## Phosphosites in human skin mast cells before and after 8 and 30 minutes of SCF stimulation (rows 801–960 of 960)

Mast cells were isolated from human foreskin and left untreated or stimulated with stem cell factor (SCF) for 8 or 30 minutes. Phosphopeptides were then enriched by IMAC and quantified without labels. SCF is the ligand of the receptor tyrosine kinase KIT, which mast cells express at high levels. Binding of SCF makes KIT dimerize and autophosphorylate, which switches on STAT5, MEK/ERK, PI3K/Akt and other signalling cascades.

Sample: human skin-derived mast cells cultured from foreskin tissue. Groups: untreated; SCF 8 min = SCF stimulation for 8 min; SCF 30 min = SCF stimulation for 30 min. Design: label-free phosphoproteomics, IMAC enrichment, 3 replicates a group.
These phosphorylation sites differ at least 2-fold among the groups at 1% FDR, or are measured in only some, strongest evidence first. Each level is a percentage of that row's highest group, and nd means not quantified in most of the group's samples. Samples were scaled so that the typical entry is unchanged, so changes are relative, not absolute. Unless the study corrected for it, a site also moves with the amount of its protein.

- ZC3HC1 S394 Nuclear-interacting partner of ALK [Q86WB0] [untreated = 36, SCF 8 min = 85, SCF 30 min = 100]
- CDK11B S234 Cyclin-dependent kinase 11B [P21127] [untreated = 100, SCF 8 min = 38, SCF 30 min = 47]
- SMARCC1 S310 SWI/SNF complex subunit SMARCC1 [Q92922] [untreated = 100, SCF 8 min = 40, SCF 30 min = nd]
- GAB3 S344 GRB2-associated-binding protein 3 [Q8WWW8] [untreated = 36, SCF 8 min = 100, SCF 30 min = 91]
- GPSM3 S35 G-protein-signaling modulator 3 [Q9Y4H4] [untreated = 100, SCF 8 min = 60, SCF 30 min = 39]
- JPT1 S87 Jupiter microtubule associated homolog 1 [Q9UK76] [untreated = 39, SCF 8 min = 100, SCF 30 min = 84]
- NFATC3 S1063 Nuclear factor of activated T-cells, cytoplasmic 3 [Q12968] [untreated = 42, SCF 8 min = 76, SCF 30 min = 100]
- GIGYF2 S26 PERQ amino acid-rich with GYF domain-containing protein 2 [Q6Y7W6] [untreated = 40, SCF 8 min = 69, SCF 30 min = 100]
- EXOC7 S250 Exocyst complex component 7 [Q9UPT5] [untreated = 100, SCF 8 min = 40, SCF 30 min = 54]
- MICALL1 S295 MICAL-like protein 1 [Q8N3F8] [untreated = 38, SCF 8 min = nd, SCF 30 min = 100]
- OFD1 S774 Oral-facial-digital syndrome 1 protein [O75665] [untreated = 38, SCF 8 min = 86, SCF 30 min = 100]
- ITSN1 S904 Intersectin-1 [Q15811] [untreated = 100, SCF 8 min = 54, SCF 30 min = 41]
- ARHGEF12 T736 Rho guanine nucleotide exchange factor 12 [Q9NZN5] [untreated = 100, SCF 8 min = 40, SCF 30 min = 39]
- PI4KA S257 Phosphatidylinositol 4-kinase alpha [P42356] [untreated = 44, SCF 8 min = 79, SCF 30 min = 100]
- AHNAK2 S5741 Protein AHNAK2 [Q8IVF2] [untreated = nd, SCF 8 min = 42, SCF 30 min = 100]
- PDLIM4 S112 PDZ and LIM domain protein 4 [P50479] [untreated = 100, SCF 8 min = 65, SCF 30 min = 38]
- NOL4L S400 Nucleolar protein 4-like [Q96MY1] [untreated = 42, SCF 8 min = 82, SCF 30 min = 100]
- ZNF747 S141 Zinc finger protein 747 [Q9BV97] [untreated = 40, SCF 8 min = 100, SCF 30 min = 96]
- NCBP3 S25 Nuclear cap-binding protein subunit 3 [Q53F19] [untreated = 42, SCF 8 min = 74, SCF 30 min = 100]
- NR2C2 S19 Nuclear receptor subfamily 2 group C member 2 [P49116] [untreated = 100, SCF 8 min = 68, SCF 30 min = 37]
- NUP160 S1157 Nuclear pore complex protein Nup160 [Q12769] [untreated = 100, SCF 8 min = 85, SCF 30 min = 43]
- RAP1GAP2 S9 Rap1 GTPase-activating protein 2 [Q684P5] [untreated = 46, SCF 8 min = 100, SCF 30 min = 95]
- PHACTR2 S560 Phosphatase and actin regulator [O75167] [untreated = 38, SCF 8 min = 100, SCF 30 min = 50]
- ESYT2 S739 Extended synaptotagmin-2 [A0FGR8] [untreated = 100, SCF 8 min = 38, SCF 30 min = 46]
- ARHGAP25 S545 Rho GTPase-activating protein 25 [P42331] [untreated = 100, SCF 8 min = 71, SCF 30 min = 43]
- PALLD S641 Palladin [Q8WX93] [untreated = nd, SCF 8 min = 38, SCF 30 min = 100]
- SELPLG T393 P-selectin glycoprotein ligand 1 [Q14242] [untreated = 100, SCF 8 min = 55, SCF 30 min = 46]
- ARHGAP30 S240 Rho GTPase-activating protein 30 [Q7Z6I6] [untreated = 41, SCF 8 min = 65, SCF 30 min = 100]
- DOCK8 S2096 Dedicator of cytokinesis protein 8 [Q8NF50] [untreated = 42, SCF 8 min = 98, SCF 30 min = 100]
- WAPL S226 Wings apart-like protein homolog [Q7Z5K2] [untreated = 45, SCF 8 min = 67, SCF 30 min = 100]
- SRSF5 S229 Serine/arginine-rich splicing factor 5 [Q13243] [untreated = 39, SCF 8 min = 100, SCF 30 min = 64]
- SRRM2 S2692 Serine/arginine repetitive matrix protein 2 [Q9UQ35] [untreated = 100, SCF 8 min = 71, SCF 30 min = 40]
- AHNAK T4100 Neuroblast differentiation-associated protein AHNAK [Q09666] [untreated = 46, SCF 8 min = 100, SCF 30 min = 91]
- CEP131 S798 Centrosomal protein of 131 kDa [Q9UPN4] [untreated = nd, SCF 8 min = 39, SCF 30 min = 100]
- AKAP12 S612 A-kinase anchor protein 12 [Q02952] [untreated = 45, SCF 8 min = 94, SCF 30 min = 100]
- UBA1 S46 Ubiquitin-like modifier-activating enzyme 1 [P22314] [untreated = 39, SCF 8 min = 63, SCF 30 min = 100]
- GTF3C2 S167 General transcription factor 3C polypeptide 2 [Q8WUA4] [untreated = 100, SCF 8 min = 64, SCF 30 min = 41]
- CXorf38 T314 Uncharacterized protein CXorf38 [Q8TB03] [untreated = 100, SCF 8 min = 64, SCF 30 min = 38]
- SYNRG S580 Synergin gamma [Q9UMZ2] [untreated = nd, SCF 8 min = 42, SCF 30 min = 100]
- HDAC5 S661 Histone deacetylase 5 [Q9UQL6] [untreated = 39, SCF 8 min = 100, SCF 30 min = 89]
- COBLL1 S256 Cordon-bleu protein-like 1 [Q53SF7] [untreated = 100, SCF 8 min = 42, SCF 30 min = nd]
- VWA5A S294 von Willebrand factor A domain-containing protein 5A [O00534] [untreated = nd, SCF 8 min = 40, SCF 30 min = 100]
- ZMYM2 S305 Zinc finger MYM-type protein 2 [Q9UBW7] [untreated = 39, SCF 8 min = 58, SCF 30 min = 100]
- NUMA1 S1969 Nuclear mitotic apparatus protein 1 [Q14980] [untreated = 40, SCF 8 min = 98, SCF 30 min = 100]
- ARFGEF1 S1566 Brefeldin A-inhibited guanine nucleotide-exchange protein 1 [Q9Y6D6] [untreated = 100, SCF 8 min = 45, SCF 30 min = 40]
- TBC1D4 S588 TBC1 domain family member 4 [O60343] [untreated = 47, SCF 8 min = 84, SCF 30 min = 100]
- NUP153 S334 Nuclear pore complex protein Nup153 [P49790] [untreated = nd, SCF 8 min = 48, SCF 30 min = 100]
- DHCR7 S14 7-dehydrocholesterol reductase [Q9UBM7] [untreated = 39, SCF 8 min = 100, SCF 30 min = 73]
- SP2 S78 Transcription factor Sp2 [Q02086] [untreated = 41, SCF 8 min = 62, SCF 30 min = 100]
- MGA S924 MAX gene-associated protein [Q8IWI9] [untreated = 45, SCF 8 min = 79, SCF 30 min = 100]
- ZC3H18 S6 Zinc finger CCCH domain-containing protein 18 [Q86VM9] [untreated = 41, SCF 8 min = 100, SCF 30 min = 71]
- CREB1 S128 Cyclic AMP-responsive element-binding protein 1 [P16220] [untreated = 100, SCF 8 min = 55, SCF 30 min = 43]
- HDGFL2 S671 Hepatoma-derived growth factor-related protein 2 [Q7Z4V5] [untreated = 100, SCF 8 min = 59, SCF 30 min = 41]
- ARHGEF2 S177 Rho guanine nucleotide exchange factor 2 [Q92974] [untreated = 100, SCF 8 min = 43, SCF 30 min = 54]
- WDFY1 S408 WD repeat and FYVE domain-containing protein 1 [Q8IWB7] [untreated = nd, SCF 8 min = 40, SCF 30 min = 100]
- MARK2 S569 Serine/threonine-protein kinase MARK2 [Q7KZI7] [untreated = 88, SCF 8 min = 42, SCF 30 min = 100]
- SIGIRR S383 Single Ig IL-1-related receptor [Q6IA17] [untreated = 44, SCF 8 min = 58, SCF 30 min = 100]
- DDX3Y S592 ATP-dependent RNA helicase DDX3Y [O15523] [untreated = 40, SCF 8 min = 95, SCF 30 min = 100]
- Q6ZSN1 S149 Putative uncharacterized protein FLJ45355 [untreated = 100, SCF 8 min = 85, SCF 30 min = 42]
- TPRN S274 Taperin [Q4KMQ1] [untreated = nd, SCF 8 min = 40, SCF 30 min = 100]
- LMO7 S116 LIM domain only protein 7 [Q8WWI1] [untreated = 41, SCF 8 min = 95, SCF 30 min = 100]
- MYO9B S1331 Unconventional myosin-IXb [Q13459] [untreated = 100, SCF 8 min = 74, SCF 30 min = 40]
- RAPGEF1 S314 Rap guanine nucleotide exchange factor 1 [Q13905] [untreated = 100, SCF 8 min = 47, SCF 30 min = 59]
- SPN S291 Leukosialin [P16150] [untreated = 45, SCF 8 min = 96, SCF 30 min = 100]
- NFKB1 S893 Nuclear factor NF-kappa-B p105 subunit [P19838] [untreated = 41, SCF 8 min = 61, SCF 30 min = 100]
- LCP2 S298 Lymphocyte cytosolic protein 2 [Q13094] [untreated = 100, SCF 8 min = 44, SCF 30 min = 47]
- AFMID S46 Kynurenine formamidase [Q63HM1] [untreated = 45, SCF 8 min = 71, SCF 30 min = 100]
- HDGFL2 S664 Hepatoma-derived growth factor-related protein 2 [Q7Z4V5] [untreated = 46, SCF 8 min = 61, SCF 30 min = 100]
- RABGAP1L S119 Rab GTPase-activating protein 1-like [A0A0C4DG54] [untreated = 47, SCF 8 min = 92, SCF 30 min = 100]
- PI4K2A S47 Phosphatidylinositol 4-kinase type 2-alpha [Q9BTU6] [untreated = 100, SCF 8 min = 56, SCF 30 min = 45]
- DYNC1LI1 T513 Cytoplasmic dynein 1 light intermediate chain 1 [Q9Y6G9] [untreated = nd, SCF 8 min = 44, SCF 30 min = 100]
- ACTB/ACTG1/ACTC1/… S33 Actin, cytoplasmic 1 [P60709] [untreated = 48, SCF 8 min = 100, SCF 30 min = 91]
- ZC3H11B/ZC3H11A S759 Zinc finger CCCH domain-containing protein 11B [A0A1B0GTU1] [untreated = 43, SCF 8 min = 100, SCF 30 min = 68]
- FAM195B S21 Protein FAM195B [I3L3A7] [untreated = 42, SCF 8 min = 61, SCF 30 min = 100]
- GLCCI1 S79 Glucocorticoid-induced transcript 1 protein [Q86VQ1] [untreated = 100, SCF 8 min = 51, SCF 30 min = 49]
- VIM S42 Vimentin [P08670] [untreated = 43, SCF 8 min = 80, SCF 30 min = 100]
- PEX14 S232 Peroxisomal membrane protein PEX14 [O75381] [untreated = nd, SCF 8 min = 42, SCF 30 min = 100]
- DOCK10 S1232 Dedicator of cytokinesis protein 10 [Q96BY6] [untreated = 41, SCF 8 min = 100, SCF 30 min = 52]
- ZNF318 S2101 Zinc finger protein 318 [Q5VUA4] [untreated = 100, SCF 8 min = 55, SCF 30 min = 45]
- RNF25 S450 E3 ubiquitin-protein ligase RNF25 [Q96BH1] [untreated = 43, SCF 8 min = 100, SCF 30 min = 87]
- TMBIM1 S83 Protein lifeguard 3 [Q969X1] [untreated = 47, SCF 8 min = 100, SCF 30 min = 82]
- MEF2BNB S68 Protein MEF2BNB [K7ENY0] [untreated = nd, SCF 8 min = 42, SCF 30 min = 100]
- RANBP3 S333 Ran-binding protein 3 [Q9H6Z4] [untreated = 100, SCF 8 min = 49, SCF 30 min = 44]
- WDR7 S1456 WD repeat-containing protein 7 [Q9Y4E6] [untreated = nd, SCF 8 min = 44, SCF 30 min = 100]
- RB1 T373 Retinoblastoma-associated protein [P06400] [untreated = 48, SCF 8 min = 100, SCF 30 min = 78]
- TAF4 S543 Transcription initiation factor TFIID subunit 4 [O00268] [untreated = 46, SCF 8 min = 58, SCF 30 min = 100]
- PDLIM5 S111 PDZ and LIM domain protein 5 [Q96HC4] [untreated = 100, SCF 8 min = 43, SCF 30 min = 61]
- WAS S221 Actin nucleation-promoting factor WAS [P42768] [untreated = 48, SCF 8 min = 71, SCF 30 min = 100]
- CARMIL1 S1101 F-actin-uncapping protein LRRC16A [Q5VZK9] [untreated = nd, SCF 8 min = 43, SCF 30 min = 100]
- CDC42EP4 S142 Cdc42 effector protein 4 [Q9H3Q1] [untreated = 44, SCF 8 min = 77, SCF 30 min = 100]
- RING1 S248 E3 ubiquitin-protein ligase RING1 [Q06587] [untreated = 43, SCF 8 min = 100, SCF 30 min = 85]
- PAK1 S144 Serine/threonine-protein kinase PAK 1 [Q13153] [untreated = 47, SCF 8 min = 100, SCF 30 min = 82]
- MAPK3 Y204 Mitogen-activated protein kinase 3 [P27361] [untreated = nd, SCF 8 min = 100, SCF 30 min = 48]
- GLYR1 S130 Cytokine-like nuclear factor N-PAC [Q49A26] [untreated = nd, SCF 8 min = 44, SCF 30 min = 100]
- HSPB1 S82 Heat shock protein beta-1 [P04792] [untreated = 47, SCF 8 min = 100, SCF 30 min = 85]
- KMT2B S821 Histone-lysine N-methyltransferase 2B [Q9UMN6] [untreated = 43, SCF 8 min = 78, SCF 30 min = 100]
- NFATC2 S217 Nuclear factor of activated T-cells, cytoplasmic 2 [Q13469] [untreated = 100, SCF 8 min = nd, SCF 30 min = 47]
- VASP S305 Vasodilator-stimulated phosphoprotein [P50552] [untreated = 100, SCF 8 min = 46, SCF 30 min = 56]
- EPB41L4A S389 Band 4.1-like protein 4A [Q9HCS5] [untreated = 100, SCF 8 min = 43, SCF 30 min = 48]
- CENPB S156 Major centromere autoantigen B [P07199] [untreated = 43, SCF 8 min = 72, SCF 30 min = 100]
- TAL1 S122 T-cell acute lymphocytic leukemia protein 1 [P17542] [untreated = 44, SCF 8 min = 77, SCF 30 min = 100]
- DEAF1 S176 Deformed epidermal autoregulatory factor 1 homolog [O75398] [untreated = 100, SCF 8 min = 47, SCF 30 min = 56]
- CHAMP1 S427 Chromosome alignment-maintaining phosphoprotein 1 [Q96JM3] [untreated = 43, SCF 8 min = 74, SCF 30 min = 100]
- LARP4B S601 La-related protein 4B [Q92615] [untreated = 100, SCF 8 min = 47, SCF 30 min = 48]
- PRRC2C S2013 Protein PRRC2C [Q9Y520] [untreated = 44, SCF 8 min = 71, SCF 30 min = 100]
- SHC1 Y427 SHC-transforming protein 1 [P29353] [untreated = nd, SCF 8 min = 100, SCF 30 min = 44]
- PPP1R18 S195 Phostensin [Q6NYC8] [untreated = 61, SCF 8 min = 48, SCF 30 min = 100]
- EEF2K S18 Eukaryotic elongation factor 2 kinase [O00418] [untreated = 44, SCF 8 min = 83, SCF 30 min = 100]
- MAP4K5 S335 Mitogen-activated protein kinase kinase kinase kinase 5 [Q9Y4K4] [untreated = 48, SCF 8 min = 93, SCF 30 min = 100]
- MAPK3 T202 Mitogen-activated protein kinase 3 [P27361] [untreated = nd, SCF 8 min = 100, SCF 30 min = 48]
- MAPK1 Y187 Mitogen-activated protein kinase 1 [P28482] [untreated = nd, SCF 8 min = 100, SCF 30 min = 49]
- WDR89 Y276 and/or Y282 WD repeat-containing protein 89 [Q96FK6] [untreated = nd, SCF 8 min = 46, SCF 30 min = 100]
- STK26 S4 Serine/threonine-protein kinase 26 [Q9P289] [untreated = 45, SCF 8 min = 63, SCF 30 min = 100]
- NFIC S323 Nuclear factor 1 C-type [P08651] [untreated = 44, SCF 8 min = 100, SCF 30 min = 92]
- TCF20 S1322 Transcription factor 20 [Q9UGU0] [untreated = 44, SCF 8 min = 100, SCF 30 min = 98]
- BAZ1B S1468 Tyrosine-protein kinase BAZ1B [Q9UIG0] [untreated = 100, SCF 8 min = 59, SCF 30 min = 44]
- AHNAK S5318 Neuroblast differentiation-associated protein AHNAK [Q09666] [untreated = 100, SCF 8 min = 47, SCF 30 min = 74]
- KIT Y936 Mast/stem cell growth factor receptor Kit [P10721] [untreated = 46, SCF 8 min = 92, SCF 30 min = 100]
- TDRKH T252 Tudor and KH domain-containing protein [Q9Y2W6] [untreated = nd, SCF 8 min = 48, SCF 30 min = 100]
- AHNAK S5400 Neuroblast differentiation-associated protein AHNAK [Q09666] [untreated = 48, SCF 8 min = 98, SCF 30 min = 100]
- NDRG2 S338 Protein NDRG2 [Q9UN36] [untreated = 100, SCF 8 min = 48, SCF 30 min = 55]
- MAP1A S2235 Microtubule-associated protein 1A [P78559] [untreated = 48, SCF 8 min = 70, SCF 30 min = 100]
- CHAMP1 S308 Chromosome alignment-maintaining phosphoprotein 1 [Q96JM3] [untreated = 45, SCF 8 min = 100, SCF 30 min = 93]
- FGD3 S547 FYVE, RhoGEF and PH domain-containing protein 3 [Q5JSP0] [untreated = 48, SCF 8 min = 73, SCF 30 min = 100]
- LAT S43 Linker for activation of T-cells family member 1 [O43561] [untreated = 100, SCF 8 min = 64, SCF 30 min = 47]
- RAPGEF2 S1120 Rap guanine nucleotide exchange factor 2 [Q9Y4G8] [untreated = 100, SCF 8 min = 68, SCF 30 min = 45]
- ATF2 S112 Cyclic AMP-dependent transcription factor ATF-2 [P15336] [untreated = 48, SCF 8 min = 92, SCF 30 min = 100]
- AKAP5 S178 A-kinase anchor protein 5 [P24588] [untreated = 100, SCF 8 min = 46, SCF 30 min = 46]
- FCHO1 S585 F-BAR domain only protein 1 [O14526] [untreated = 46, SCF 8 min = 98, SCF 30 min = 100]
- USP1 S655 Ubiquitin carboxyl-terminal hydrolase 1 [O94782] [untreated = 100, SCF 8 min = 61, SCF 30 min = 48]
- RAB44 S115 Ras-related protein Rab-44 [Q7Z6P3] [untreated = 100, SCF 8 min = 49, SCF 30 min = 63]
- SAE1 S185 SUMO-activating enzyme subunit 1 [Q9UBE0] [untreated = nd, SCF 8 min = 46, SCF 30 min = 100]
- CHAMP1 S405 Chromosome alignment-maintaining phosphoprotein 1 [Q96JM3] [untreated = 48, SCF 8 min = 60, SCF 30 min = 100]
- ETV6 S271 Transcription factor ETV6 [P41212] [untreated = 100, SCF 8 min = 53, SCF 30 min = 48]
- PHF8 S880 Histone lysine demethylase PHF8 [Q9UPP1] [untreated = 48, SCF 8 min = 87, SCF 30 min = 100]
- LIMK1 S210 LIM domain kinase 1 [P53667] [untreated = nd, SCF 8 min = 46, SCF 30 min = 100]
- RAB44 S509 Ras-related protein Rab-44 [Q7Z6P3] [untreated = 50, SCF 8 min = 79, SCF 30 min = 100]
- NUDT22 S296 Nucleoside diphosphate-linked moiety X motif 22 [Q9BRQ3] [untreated = nd, SCF 8 min = 48, SCF 30 min = 100]
- SYMPK T1257 Symplekin [Q92797] [untreated = 46, SCF 8 min = 100, SCF 30 min = 58]
- UBTF S484 Nucleolar transcription factor 1 [P17480] [untreated = 100, SCF 8 min = 48, SCF 30 min = 50]
- GATA2 S192 Endothelial transcription factor GATA-2 [P23769] [untreated = 100, SCF 8 min = 100, SCF 30 min = 49]
- SRRM2 S2382 Serine/arginine repetitive matrix protein 2 [Q9UQ35] [untreated = 47, SCF 8 min = 100, SCF 30 min = 90]
- SYTL3 S231 Synaptotagmin-like protein 3 [Q4VX76] [untreated = 100, SCF 8 min = 62, SCF 30 min = 49]
- FOXK1 S239 Forkhead box protein K1 [P85037] [untreated = nd, SCF 8 min = 48, SCF 30 min = 100]
- CARHSP1 S41 Calcium-regulated heat-stable protein 1 [Q9Y2V2] [untreated = 100, SCF 8 min = 50, SCF 30 min = 69]
- RASAL3 S841 RAS protein activator like-3 [Q86YV0] [untreated = 48, SCF 8 min = 100, SCF 30 min = 98]
- RNF34 S254 E3 ubiquitin-protein ligase RNF34 [Q969K3] [untreated = 48, SCF 8 min = 93, SCF 30 min = 100]
- COPB2 S859 Coatomer subunit beta' [P35606] [untreated = 48, SCF 8 min = 100, SCF 30 min = 84]
- GAPDH S210 Glyceraldehyde-3-phosphate dehydrogenase [P04406] [untreated = 100, SCF 8 min = 72, SCF 30 min = 48]
- SLC4A2 S243 Anion exchange protein 2 [P04920] [untreated = 49, SCF 8 min = 100, SCF 30 min = 97]
- TRPV2 S3 Transient receptor potential cation channel subfamily V member 2 [Q9Y5S1] [untreated = 48, SCF 8 min = 66, SCF 30 min = 100]
- TMEM115 S320 Transmembrane protein 115 [Q12893] [untreated = nd, SCF 8 min = 50, SCF 30 min = 100]
- PPM1H S124 Protein phosphatase 1H [Q9ULR3] [untreated = 100, SCF 8 min = 49, SCF 30 min = 51]
- RRBP1 T275 Ribosome-binding protein 1 [Q9P2E9] [untreated = 100, SCF 8 min = 56, SCF 30 min = 50]
- AMFR S542 E3 ubiquitin-protein ligase AMFR [Q9UKV5] [untreated = nd, SCF 8 min = 48, SCF 30 min = 100]
- PABPN1 S19 Polyadenylate-binding protein 2 [Q86U42] [untreated = 49, SCF 8 min = 75, SCF 30 min = 100]
- DAG1 T790 Dystroglycan 1 [Q14118] [untreated = 49, SCF 8 min = 100, SCF 30 min = 75]
- AHNAK S5641 Neuroblast differentiation-associated protein AHNAK [Q09666] [untreated = 49, SCF 8 min = 100, SCF 30 min = 97]
- NBN S432 Nibrin [O60934] [untreated = 49, SCF 8 min = 77, SCF 30 min = 100]
- MON1A S128 Vacuolar fusion protein MON1 homolog A [Q86VX9] [untreated = 100, SCF 8 min = 50, SCF 30 min = 60]